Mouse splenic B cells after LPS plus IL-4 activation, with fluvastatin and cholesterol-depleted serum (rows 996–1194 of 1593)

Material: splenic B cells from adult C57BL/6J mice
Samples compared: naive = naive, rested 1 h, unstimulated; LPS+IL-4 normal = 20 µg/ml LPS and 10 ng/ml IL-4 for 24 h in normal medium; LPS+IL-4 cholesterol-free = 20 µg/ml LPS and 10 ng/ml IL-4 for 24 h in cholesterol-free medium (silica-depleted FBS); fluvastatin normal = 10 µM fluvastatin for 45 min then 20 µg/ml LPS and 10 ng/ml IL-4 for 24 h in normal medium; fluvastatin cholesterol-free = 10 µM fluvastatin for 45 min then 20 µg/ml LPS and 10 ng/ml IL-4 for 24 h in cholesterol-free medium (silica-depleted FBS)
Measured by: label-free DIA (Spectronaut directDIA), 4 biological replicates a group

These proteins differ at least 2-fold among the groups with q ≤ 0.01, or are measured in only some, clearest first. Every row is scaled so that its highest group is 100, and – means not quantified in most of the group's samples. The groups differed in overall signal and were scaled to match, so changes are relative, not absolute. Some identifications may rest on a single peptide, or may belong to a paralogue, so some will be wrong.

gene	protein id	name	naive	LPS+IL-4 normal	LPS+IL-4 cholesterol-free	fluvastatin normal	fluvastatin cholesterol-free
Ceacam1	P31809	Cell adhesion molecule CEACAM1	100	51	30	41	47
Casd1	Q7TN73	N-acetylneuraminate (7)9-O-acetyltransferase	20	57	100	–	94
Smug1	Q6P5C5	Single-strand selective monofunctional uracil DNA glycosylase	100	60	48	37	19
Irf4	Q64287	Interferon regulatory factor 4	48	100	100	83	97
Pusl1	A2ADA5	tRNA pseudouridine synthase-like 1	29	53	75	50	100
Dtl	Q3TLR7	Denticleless protein homolog	–	87	100	34	20
Mdp1	Q9D967	Magnesium-dependent phosphatase 1	93	100	78	57	30
Nomo1	Q6GQT9	BOS complex subunit NOMO1	47	79	90	80	100
Slc7a6os	Q7TPE5	Probable RNA polymerase II nuclear localization protein SLC7A6OS	40	100	96	84	85
Ms4a6c	Q99N08	Membrane-spanning 4-domains subfamily A member 6C	–	35	34	100	99
Ttc1	Q91Z38	Tetratricopeptide repeat protein 1	46	99	99	86	100
Pakap	O54931	PALM2-AKAP2 fusion protein	49	100	87	100	62
Asrgl1	Q8C0M9	Isoaspartyl peptidase/L-asparaginase	100	57	49	58	47
Dffb	O54788	DNA fragmentation factor subunit beta	100	47	49	61	56
Hmgb3	O54879	High mobility group protein B3	100	46	44	48	66
Elovl1	Q9JLJ5	Very long chain fatty acid elongase 1	39	77	98	87	100
Tpk1	Q9R0M5	Thiamine pyrophosphokinase 1	100	89	69	92	42
Jak2	Q62120	Tyrosine-protein kinase JAK2	–	41	22	59	100
Gmeb1	Q9JL60	Glucocorticoid modulatory element-binding protein 1	100	57	54	58	49
Pin1	Q9QUR7	Peptidyl-prolyl cis-trans isomerase NIMA-interacting 1	47	100	90	78	84
Eif2a	Q8BJW6	Eukaryotic translation initiation factor 2A	47	93	100	79	77
Add3	Q9QYB5	Gamma-adducin	100	49	52	73	45
Spart	Q8R1X6	Spartin	64	100	68	86	31
Rab24	P35290	Ras-related protein Rab-24	100	59	54	36	49
Hic2	Q9JLZ6	Hypermethylated in cancer 2 protein	42	65	81	78	100
Tfam	P40630	Transcription factor A, mitochondrial	100	50	50	59	75
Bcl6	P41183	B-cell lymphoma 6 protein homolog	100	18	47	36	42
Gtse1	Q8R080	G2 and S phase-expressed protein 1	–	96	100	32	38
Cep128	Q8BI22	Centrosomal protein of 128 kDa	100	44	22	43	–
Tmem97	Q8VD00	Sigma intracellular receptor 2	42	73	100	76	91
Mapk8	Q91Y86	Mitogen-activated protein kinase 8	37	100	93	79	58
Znf654	Q9DAU9	Zinc finger protein 654	100	69	71	68	21
Filip1l	Q6P6L0	Filamin A-interacting protein 1-like	100	31	25	32	45
Cry1	P97784	Cryptochrome-1	26	95	100	97	77
Nprl3	Q8VIJ8	GATOR1 complex protein NPRL3	45	100	87	57	27
Lbr	Q3U9G9	Delta(14)-sterol reductase LBR	100	49	52	62	79
Slfn9	B1ARD6	Schlafen family member 9	42	100	97	74	32
Echdc1	Q9D9V3	Ethylmalonyl-CoA decarboxylase	43	83	100	83	95
Pcyt2	Q922E4	Ethanolamine-phosphate cytidylyltransferase	47	74	84	100	93
Rpl31	P62900	Large ribosomal subunit protein eL31	45	92	100	80	79
Fcf1	Q9CTH6	rRNA-processing protein FCF1 homolog	46	85	100	73	95
Eif2b2	Q99LD9	Translation initiation factor eIF2B subunit beta	47	97	100	88	86
Tent4b	Q68ED3	Terminal nucleotidyltransferase 4B	49	95	93	84	100
Snapc4	Q8BP86	snRNA-activating protein complex subunit 4	30	77	100	64	20
Trpc4ap	Q9JLV2	Short transient receptor potential channel 4-associated protein	30	100	95	77	43
Shmt1	P50431	Serine hydroxymethyltransferase, cytosolic	43	95	100	68	70
Srgn	P13609	Serglycin	28	–	–	36	100
Rai1	Q61818	Retinoic acid-induced protein 1	100	39	30	31	34
Smyd3	Q9CWR2	Histone-lysine N-methyltransferase SMYD3	44	100	83	86	67
Cyp20a1	Q8BKE6	Cytochrome P450 20A1	50	68	74	77	100
Rpl32	P62911	Large ribosomal subunit protein eL32	46	100	96	89	84
Gnl2	Q99LH1	Nucleolar GTP-binding protein 2	47	87	100	80	90
Polr3a	B2RXC6	B2DNA-directed RNA polymerase subunit	49	93	100	84	90
Btf3	Q64152	Transcription factor BTF3	35	100	94	92	71
Zbtb10	E9Q8X5	E9Q8Zinc finger and BTB domain containing 10	–	24	38	54	100
Gtpbp10	Q8K013	GTP-binding protein 10	38	85	100	66	95
Prkdc	P97313	DNA-dependent protein kinase catalytic subunit	100	90	100	70	48
Lrrc57	Q9D1G5	Leucine-rich repeat-containing protein 57	40	76	100	87	73
Bicd2	Q921C5	Protein bicaudal D homolog 2	37	93	100	91	64
Abi3	Q8BYZ1	ABI gene family member 3	100	57	45	50	54
Zpr1	Q62384	Zinc finger protein ZPR1	49	100	96	90	83
Ganc	Q8BVW0	Neutral alpha-glucosidase C	100	53	42	52	50
Tango6	Q8C3S2	Transport and Golgi organization protein 6 homolog	40	100	91	98	69
Bid	P70444	BH3-interacting domain death agonist	30	100	57	50	–
Fcgrt	Q61559	IgG receptor FcRn large subunit p51	100	48	39	52	56
Qtrt2	B8ZXI1	Queuine tRNA-ribosyltransferase accessory subunit 2	41	100	81	86	71
Aldh3b1	Q80VQ0	Aldehyde dehydrogenase family 3 member B1	100	53	31	24	40
Sos1	Q62245	Son of sevenless homolog 1	30	75	82	100	58
Mcm10	Q0VBD2	Protein MCM10 homolog	–	100	74	32	24
Eef2	P58252	Elongation factor 2	50	100	97	86	82
Ctnnb1	Q02248	Catenin beta-1	–	44	30	–	100
Ak3	Q9WTP7	GTP:AMP phosphotransferase AK3, mitochondrial	100	53	48	52	60
Cbx1	P83917	Chromobox protein homolog 1	100	49	52	57	68
Rab33b	O35963	Ras-related protein Rab-33B	91	81	100	41	27
Myl9	Q9CQ19	Myosin regulatory light polypeptide 9	100	–	–	47	68
Hspe1	Q64433	10 kDa heat shock protein, mitochondrial	47	100	98	73	95
Eif2b4	Q61749	Translation initiation factor eIF2B subunit delta	44	100	93	83	85
Psmg1	Q9JK23	Proteasome assembly chaperone 1	45	100	100	82	75
Ckap2	Q3V1H1	Cytoskeleton-associated protein 2	–	86	100	55	32
Acyp1	P56376	Acylphosphatase-1	100	68	61	54	45
Myadm	O35682	Myeloid-associated differentiation marker	100	39	33	71	64
Pdcl3	Q8BVF2	Phosducin-like protein 3	48	100	99	98	89
Cnn2	Q08093	Calponin-2	100	60	53	60	48
Abl2	Q4JIM5	Tyrosine-protein kinase ABL2	35	85	73	59	100
Patl1	Q3TC46	Protein PAT1 homolog 1	46	85	92	86	100
Anxa1	P10107	Annexin A1	100	46	52	51	52
Tigar	Q8BZA9	Fructose-2,6-bisphosphatase TIGAR	45	96	100	95	78
Dguok	Q9QX60	Deoxyguanosine kinase, mitochondrial	100	45	44	54	64
Med28	Q920D3	Mediator of RNA polymerase II transcription subunit 28	–	100	47	20	35
Itm2c	Q91VK4	Integral membrane protein 2C	–	34	–	58	100
Birc3	O08863	Baculoviral IAP repeat-containing protein 3	–	84	85	100	23
Nfic	P70255	Nuclear factor 1 C-type	100	35	32	39	–
Nqo2	Q9JI75	Ribosyldihydronicotinamide dehydrogenase [quinone]	100	47	48	50	24
Hectd3	Q3U487	E3 ubiquitin-protein ligase HECTD3	100	49	41	74	26
Arhgap9	Q8QZW8	Q8Rho GTPase activating protein 9	100	49	48	50	46
Usp22	Q5DU02	Ubiquitin carboxyl-terminal hydrolase 22	39	83	100	81	77
Nmt1	O70310	Glycylpeptide N-tetradecanoyltransferase 1	48	97	97	100	96
Hbs1l	Q69ZS7	HBS1-like protein	39	84	100	77	63
Fam98a	Q3TJZ6	Protein FAM98A	45	91	100	88	77
Coro1a	O89053	Coronin-1A	100	58	50	69	56
Pdpr	Q7TSQ8	Pyruvate dehydrogenase phosphatase regulatory subunit, mitochondrial	100	48	48	64	61
Bclaf3	A2AG58	BCLAF1 and THRAP3 family member 3	35	98	100	77	92
Ogfod3	Q9D136	2-oxoglutarate and iron-dependent oxygenase domain-containing protein 3	39	74	66	87	100
Atg2b	Q80XK6	Autophagy-related protein 2 homolog B	36	90	100	83	83
Abhd14b	Q8VCR7	Putative protein-lysine deacylase ABHD14B	100	92	64	73	37
Mrto4	Q9D0I8	mRNA turnover protein 4 homolog	41	84	100	77	94
Fuca1	Q99LJ1	Tissue alpha-L-fucosidase	100	37	51	66	89
Oas1a	P11928	2'-5'-oligoadenylate synthase 1A	73	100	83	38	27
Akr1b10	G5E895	G5Aldo-keto reductase family 1, member B10 (aldose reductase)	100	57	47	62	52
Cyp4f3	Q99N16	Cytochrome P450 4F3	100	42	41	48	59
Smg7	Q5RJH6	Nonsense-mediated mRNA decay factor SMG7	47	88	100	78	76
Pnkp	Q9JLV6	Bifunctional polynucleotide phosphatase/kinase	100	53	50	59	63
Tlr9	Q9EQU3	Toll-like receptor 9	100	66	58	46	54
Mdm1	Q9D067	Nuclear protein MDM1	100	28	32	52	60
Ercc4	Q9QZD4	DNA repair endonuclease XPF	100	56	54	52	47
Ccna2	P51943	Cyclin-A2	–	100	81	56	22
Bcl3	Q9Z2F6	B-cell lymphoma 3 protein homolog	34	82	83	96	100
Sdcbp	O08992	Syntenin-1	42	100	84	90	83
Nde1	Q9CZA6	Nuclear distribution protein nudE homolog 1	41	86	100	76	56
Elp6	Q8BK75	Elongator complex protein 6	41	94	100	74	64
Wwp2	Q9DBH0	NEDD4-like E3 ubiquitin-protein ligase WWP2	40	97	100	100	87
Bend5	Q8C6D4	BEN domain-containing protein 5	100	52	32	46	48
Abcd1	P48410	ATP-binding cassette sub-family D member 1	100	50	49	56	55
Anp32e	P97822	Acidic leucine-rich nuclear phosphoprotein 32 family member E	100	69	63	66	49
Atp6v0c	P63082	V-type proton ATPase 16 kDa proteolipid subunit c	41	22	21	24	100
Ogfod1	Q3U0K8	Prolyl 3-hydroxylase OGFOD1	44	91	100	83	71
H2bc7/H2bc12	P10853	Histone H2B type 1-F/J/L	100	49	45	61	80
Ptms	Q9D0J8	Parathymosin	100	33	31	–	–
Gpat4	Q8K2C8	Glycerol-3-phosphate acyltransferase 4	31	100	95	63	95
Orc2	Q60862	Origin recognition complex subunit 2	33	92	100	46	58
Zwilch	Q8R060	Protein zwilch homolog	–	98	100	70	32
Zng1	Q8VEH6	Zinc-regulated GTPase metalloprotein activator 1	25	94	100	90	88
Cep57	Q8CEE0	Centrosomal protein of 57 kDa	100	48	53	56	56
Ctsh	P49935	Pro-cathepsin H	100	32	31	46	63
Tbc1d9b	Q5SVR0	TBC1 domain family member 9B	100	55	48	60	68
Rpf1	Q7TND5	Ribosome production factor 1	47	74	83	80	100
Cd19	P25918	B-lymphocyte antigen CD19	44	93	83	89	100
Hgsnat	Q3UDW8	Heparan-alpha-glucosaminide N-acetyltransferase	100	45	42	52	53
Rbl2	Q64700	Retinoblastoma-like protein 2	100	33	24	40	39
Pole	Q9WVF7	DNA polymerase epsilon catalytic subunit A	–	100	100	50	23
Rps27	Q6ZWU9	Small ribosomal subunit protein eS27	50	94	100	84	88
Scn4a	Q9ER60	Sodium channel protein type 4 subunit alpha	–	71	22	100	67
Dtx2	Q8R3P2	Probable E3 ubiquitin-protein ligase DTX2	100	59	33	59	37
Pcif1	P59114	mRNA (2'-O-methyladenosine-N(6)-)-methyltransferase	100	52	46	65	54
Ranbp1	P34022	Ran-specific GTPase-activating protein	50	100	96	91	85
Rplp2	P99027	Large ribosomal subunit protein P2	38	99	84	66	100
Man2b1	O09159	Lysosomal alpha-mannosidase	100	31	38	22	23
Tec	P24604	Tyrosine-protein kinase Tec	100	37	33	36	28
Pelo	Q80X73	Protein pelota homolog	48	97	100	84	77
Sh3bgrl	Q9JJU8	Adapter Sh3bgrl	78	100	79	60	31
Evi2a	P20934	Protein EVI2A	31	51	60	72	100
Jun	P05627	Transcription factor Jun	–	30	50	95	100
Cd38	P56528	ADP-ribosyl cyclase/cyclic ADP-ribose hydrolase 1	100	49	43	56	63
Mtg1	Q8R2R6	Mitochondrial ribosome-associated GTPase 1	36	77	95	67	100
Pycard	Q9EPB4	Apoptosis-associated speck-like protein containing a CARD	100	81	53	63	47
Etnk1	Q9D4V0	Ethanolamine kinase 1	48	100	95	82	71
Npat	Q8BMA5	Protein NPAT	37	99	100	66	66
Osbpl7	A2A716	A2Oxysterol-binding protein	100	64	55	61	40
Mov10	P23249	Putative helicase MOV-10	91	100	92	64	38
Stom	P54116	Stomatin	100	28	–	–	45
Mis12	Q9CY25	Protein MIS12 homolog	–	95	100	33	–
Retreg2	Q6NS82	Reticulophagy regulator 2	33	84	79	75	100
Atp8a1	P70704	Phospholipid-transporting ATPase IA	100	42	38	47	34
Zer1	Q80ZJ6	Protein zer-1 homolog	100	59	46	42	25
Pdk1	Q8BFP9	[Pyruvate dehydrogenase (acetyl-transferring)] kinase isozyme 1, mitochondrial	100	49	50	50	68
Ccm2	Q8K2Y9	Cerebral cavernous malformations protein 2 homolog	100	53	51	55	49
Elf4	Q9Z2U4	ETS-related transcription factor Elf-4	100	46	45	52	51
Osbpl5	Q9ER64	Oxysterol-binding protein-related protein 5	100	46	51	70	72
Txnip	Q8BG60	Thioredoxin-interacting protein	36	74	55	100	58
Mettl26	Q9DCS2	Methyltransferase-like 26	100	99	68	71	34
Afg3l1	Q920A7	Mitochondrial inner membrane m-AAA protease component AFG3L1	45	76	80	97	100
Sap30l	Q5SQF8	Histone deacetylase complex subunit SAP30L	100	37	51	48	44
Lgals8	Q9JL15	Galectin-8	100	90	48	77	41
Entpd6	Q3U0P5	Ectonucleoside triphosphate diphosphohydrolase 6	35	82	100	92	37
Ddah2	Q99LD8	Putative hydrolase DDAH2	100	56	52	58	41
Msantd4	Q91YU3	Myb/SANT-like DNA-binding domain-containing protein 4	23	70	100	49	57
Clybl	Q8R4N0	Citramalyl-CoA lyase, mitochondrial	100	53	49	58	66
Ephx1	Q9D379	Epoxide hydrolase 1	100	45	46	54	72
Etv3	Q8R4Z4	ETS translocation variant 3	23	83	100	80	80
Prdm2	A2A7B5	A2A7PR domain containing 2, with ZNF domain	100	49	39	48	38
Morf4l1	P60762	Mortality factor 4-like protein 1	50	87	100	74	77
H2ac20/Hist2h2aa1	Q64523	Histone H2A type 2-C	100	48	49	54	72
Heatr6	Q6P1G0	HEAT repeat-containing protein 6	48	91	92	100	89
Poldip2	Q91VA6	Polymerase delta-interacting protein 2	46	79	87	79	100
Plcb2	A3KGF7	1-phosphatidylinositol 4,5-bisphosphate phosphodiesterase beta-2	100	52	46	53	37
Cops8	Q8VBV7	COP9 signalosome complex subunit 8	47	100	77	70	60
Anapc10	Q8K2H6	Anaphase-promoting complex subunit 10	25	100	97	91	60
Srpk3	Q9Z0G2	SRSF protein kinase 3	100	33	31	43	57
Mindy3	Q9CV28	Ubiquitin carboxyl-terminal hydrolase MINDY-3	37	100	86	74	45
Clasp1	Q80TV8	CLIP-associating protein 1	49	94	95	100	95
Rpl36	P47964	Large ribosomal subunit protein eL36	47	94	100	77	81
Maf1	Q9D0U6	Repressor of RNA polymerase III transcription MAF1 homolog	100	59	31	70	43
Ncapd2	Q8K2Z4	Condensin complex subunit 1	45	100	92	67	42
Fabp5	Q05816	Fatty acid-binding protein 5	41	85	80	100	93
Ilrun	Q3TT38	Protein ILRUN	37	89	100	75	32
Mprip	P97434	Myosin phosphatase Rho-interacting protein	100	67	80	25	23
Eif2b3	B1AUN2	B1Eukaryotic translation initiation factor 2B, subunit 3	42	100	99	86	82
Slc1a4	O35874	Neutral amino acid transporter A	–	29	53	86	100
Cmpk2	Q3U5Q7	UMP-CMP kinase 2, mitochondrial	100	53	49	55	43